Title: Mitochondrial proteome of brown fat, heart, kidney and liver in C3H mice (rows 1–278 of 556)

Crude mitochondria were isolated by differential centrifugation from brown adipose tissue, heart, kidney and liver of C3H mice and analysed by label-free mass spectrometry. Spectra were matched against a curated list of known mitochondrial proteins, so proteins outside that list are largely not represented. Such crude preparations also carry organelles of similar density, such as peroxisomes and endoplasmic reticulum, and their purity differs between tissues, with liver preparations the least pure.

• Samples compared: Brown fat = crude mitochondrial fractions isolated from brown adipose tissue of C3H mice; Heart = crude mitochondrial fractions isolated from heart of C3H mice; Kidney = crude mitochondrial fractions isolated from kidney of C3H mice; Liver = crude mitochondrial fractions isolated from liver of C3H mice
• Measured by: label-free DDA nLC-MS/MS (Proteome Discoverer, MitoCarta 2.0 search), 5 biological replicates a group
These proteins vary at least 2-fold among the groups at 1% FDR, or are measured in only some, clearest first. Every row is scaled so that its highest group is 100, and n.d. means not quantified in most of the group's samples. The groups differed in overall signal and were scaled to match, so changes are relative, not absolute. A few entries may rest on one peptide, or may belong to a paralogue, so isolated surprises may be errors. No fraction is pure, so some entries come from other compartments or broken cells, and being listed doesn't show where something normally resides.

gene	Brown fat	Heart	Kidney	Liver
Mgst1	3	<1	<1	100
Nipsnap1	2	<1	62	100
Cryzl2	3	<1	100	13
Acsm1	<1	<1	74	100
Cyp27a1	3	<1	3	100
Aldh7a1	<1	<1	45	100
Hmgcs2	<1	<1	<1	100
Rida	3	<1	91	100
Sardh	<1	4	20	100
Cyb5a	2	<1	26	100
Sfxn1	6	<1	100	57
Cpox	<1	11	71	100
Agxt	<1	<1	<1	100
Abat	<1	<1	51	100
Agmat	<1	<1	1	100
Crot	<1	<1	100	75
Slc25a13	<1	55	43	100
Cps1	<1	<1	<1	100
Dmgdh	<1	<1	16	100
Hsd3b1	n.d.	<1	20	100
Aass	3	2	59	100
Otc	<1	2	<1	100
Ldhd	2	<1	100	9
Acsm2	<1	<1	100	<1
Sfxn2	n.d.	<1	7	100
Hoga1	<1	<1	41	100
Acsm5	<1	3	43	100
NP_001027021	<1	<1	36	100
Aldh1b1	<1	14	3	100
Phyh	<1	1	13	100
Gatm	1	4	100	5
Rdh11	2	<1	2	100
NP_082172	52	2	100	51
Ehhadh	2	1	100	56
Abcd3	2	<1	35	100
Letmd1	100	<1	5	4
Slc25a4	7	100	7	<1
Hao2	<1	<1	100	4
Snd1	2	2	8	100
Gpt2	1	<1	4	100
Ucp1	100	1	<1	<1
Gldc	2	<1	12	100
Aldh1l1	<1	<1	13	100
Slc25a1	100	<1	14	43
Maob	21	11	<1	100
Aco1	4	2	25	100
Aldh9a1	25	3	100	75
Aldh3a2	4	2	62	100
Acaa1a	2	3	16	100
Cyb5r3	9	2	12	100
Tdrkh	5	<1	2	100
Aldh1a7	<1	<1	3	100
Prdx4	1	3	12	100
Prodh2	<1	<1	5	100
Lonp2	3	2	23	100
Sugct	3	1	100	29
Glud1	8	5	30	100
Ckmt2	<1	100	<1	1
Scp2	2	3	14	100
NP_001156418	64	3	74	100
Got2	1	100	48	92
Cpt1a	2	5	56	100
Hagh	8	3	55	100
Gls2	<1	n.d.	n.d.	100
Acox3	2	2	100	11
Vdac3	26	<1	49	100
Cpt1b	100	96	3	2
Gcat	3	2	26	100
Kmo	<1	1	28	100
Nudt19	<1	<1	100	5
Cox7a1	5	100	2	1
Clic4	<1	2	100	73
Rhot2	5	3	7	100
NP_032121	14	100	10	1
Lactb2	5	3	100	95
Glyat	<1	2	100	30
Pxmp4	1	2	99	100
Dhrs1	10	5	37	100
NP_001074599	<1	100	<1	6
Tst	16	4	20	100
Hebp1	13	3	10	100
Acaa2	100	56	5	80
Nags	1	2	n.d.	100
Idh3g	100	55	12	4
Shmt1	1	2	20	100
Ephx2	7	4	44	100
Mtarc2	8	3	28	100
Acox1	2	2	38	100
Acss1	29	100	40	4
Acad11	6	9	40	100
Chchd6	100	27	72	3
Cbr3	14	6	3	100
Atp5pf	6	100	28	28
Hsd17b4	4	3	31	100
Nit1	23	6	100	64
Hadha	100	69	7	20
NP_035417	5	7	16	100
Slc25a15	1	1	24	100
Mtfp1	54	100	5	20
Gpx1	9	3	51	100
Oat	6	15	19	100
Rps14	4	5	11	100
Pdhb	100	62	17	8
Acsl1	57	35	5	100
Hk1	46	100	59	3
Nipsnap3b	13	6	1	100
Rps15a	5	5	11	100
NP_001186225	100	<1	5	61
Immt	100	3	61	26
Prodh	4	5	69	100
Fasn	82	2	<1	100
Slc25a12	8	100	33	9
NP_001177193	96	100	23	3
Slc25a35	100	4	70	69
Pdk4	100	53	7	3
Dhtkd1	2	4	50	100
Cryz	4	4	100	17
NP_570954	100	49	16	8
Ckmt1	8	3	100	29
Cyb5b	40	6	42	100
Aco2	100	70	24	8
Dnaja3	8	7	2	100
Suox	11	7	26	100
NP_001161448	3	n.d.	100	67
Slc25a10	4	1	100	38
Pdhx	95	100	18	9
Cbr2	45	100	36	3
Tysnd1	5	5	64	100
Ndufaf8	7	9	38	100
Idh3a	100	63	19	7
Kgd4	100	64	37	5
Fabp1	2	2	3	100
Gfer	12	6	100	26
Slc25a20	100	28	7	24
Crls1	100	3	10	20
Hk2	100	38	4	8
Tmem205	2	1	47	100
Atp5f1b	8	100	34	34
NP_001033088	52	4	38	100
Amacr	3	4	100	43
Ccdc90b	63	100	52	5
Hdhd3	26	9	36	100
Atp5f1c	9	100	36	40
Prdx6	3	3	10	100
Sirt5	7	20	5	100
Oxct1	17	100	92	7
Prxl2a	99	7	45	100
Cox20	88	100	21	7
Crat	98	100	26	11
Acad10	18	9	45	100
Nadk2	9	7	33	100
Paics	9	5	28	100
NP_598531	100	52	98	5
Txnrd1	7	9	98	100
Aldh4a1	10	7	81	100
Echdc1	100	5	7	13
Aldh2	21	12	31	100
Idh2	15	100	29	9
Pdha1	100	66	20	9
Prdx2	8	19	19	100
Dcakd	3	14	10	100
Gsr	15	9	100	41
Emc2	17	4	25	100
Hint1	18	9	53	100
Rmdn3	100	5	19	36
Stom	37	32	8	100
Armc10	10	<1	100	9
Acadvl	100	77	15	23
Aadat	7	13	100	59
Mrpl44	100	77	54	4
NP_038659	100	8	7	12
Gk	5	29	100	9
NP_058561	19	9	30	100
NP_034813	100	100	2	26
Dlat	100	62	17	16
Acaca	100	18	4	20
Mars2	2	4	82	100
Lyrm7	52	100	5	16
L2hgdh	12	30	100	44
Suclg2	39	16	100	86
NP_001185927	8	100	n.d.	n.d.
Mrps14	47	4	71	100
Pdp1	4	100	22	61
Isca1	91	100	47	11
Kyat3	41	26	100	9
Endog	6	26	24	100
Mrpl16	100	59	10	10
Slc25a16	28	7	53	100
Atp5mg	9	100	23	20
Lactb	20	18	98	100
Acss3	100	10	38	65
NP_112419	28	7	45	100
Fxn	14	26	100	61
Atp5pd	9	100	39	43
Bcat2	32	100	71	16
Dhrs7b	37	13	97	100
Atp5mj	14	100	32	38
Ucp3	100	14	6	14
Qdpr	44	8	66	100
Shmt2	5	9	100	84
Grhpr	11	24	100	61
Atp5pb	10	100	30	41
Selenoo	20	11	31	100
Ndufb9	17	100	29	12
Lyrm4	17	32	51	100
Coa3	100	31	23	15
Atp5me	11	100	38	48
Akr7a2	11	9	100	42
Acsf2	100	58	18	89
Pck2	6	22	100	40
Apoo	55	100	43	10
Gpx4	36	12	24	100
Pptc7	17	100	6	n.d.
Mdh1	10	27	66	100
Dglucy	8	19	100	17
Oma1	5	100	48	26
Tkt	100	5	11	37
Etfdh	100	89	20	42
Cisd2	13	17	50	100
Cox8a	4	13	100	83
Atp5f1a	11	100	32	39
NP_001074509	37	100	14	3
Pxmp2	n.d.	2	18	100
Ak2	38	16	51	100
Cox8b	15	100	n.d.	3
Micos13	77	100	35	16
Ppif	24	100	23	13
NP_848914	40	100	45	11
Tfb1m	4	4	100	9
Abcd2	100	41	6	44
Ndufb7	15	100	52	30
Pgam5	6	7	53	100
Atp5po	8	100	38	32
Fh	91	100	36	22
Trap1	20	11	33	100
Coa5	13	11	14	100
Acadl	100	79	23	21
Mrpl48	20	100	41	8
Dut	8	100	21	n.d.
Mecr	100	11	26	24
Ndufaf3	100	69	30	19
Tpi1	17	24	100	87
Amt	7	16	71	100
Dap3	35	14	43	100
Sod1	15	60	23	100
Pdk2	82	100	31	23
Pdpr	100	27	19	n.d.
Smim20	73	100	33	17
Sfxn3	6	30	100	24
Echdc2	13	32	91	100
Aldh6a1	31	19	100	60
Sccpdh	27	100	22	16
Rps18	6	14	80	100
Cs	100	86	23	16
Acsf3	84	25	37	100
Hmgcl	10	14	47	100
Ndufa6	23	100	34	14
Tmem143	100	54	7	n.d.
Acot2	100	76	37	20
Mdh2	59	100	38	22
Abhd10	28	100	40	13
Mtif2	100	56	19	18
Rmdn1	83	29	25	100
Bphl	13	9	100	85
Rab5if	48	4	42	100
Them4	14	9	100	84
Gstk1	20	30	39	100
Slc25a5	34	26	100	50
Mrps34	12	10	14	100
Mrps30	100	80	51	17
Tomm20	100	61	40	13
Ptrh2	91	14	39	100
Hsdl2	100	78	19	39
Mterf2	32	100	13	n.d.
Coq3	74	100	18	32
Comtd1	46	7	83	100
Mocs1	14	6	27	100
Ndufa13	33	100	29	11

Liver-peaking proteins include urea cycle enzymes (Cps1, Otc, Nags), the ketogenic enzyme Hmgcs2 and Agxt, while kidney shows the highest Acsm2, Ldhd and Cryzl2. Heart peaks for respiratory chain and ATP synthase subunits such as Ndufa9 and Atp5mj, and brown fat for citrate synthase and Acadm. Microsomal proteins such as Mgst1 and Cyb5a are highest in liver, which likely reflects the lower purity of liver mitochondrial preparations as much as tissue biology. Values are normalized to the summed abundance of the mitochondrial-list proteins in each sample, so they are shares of that pool, not absolute amounts per tissue.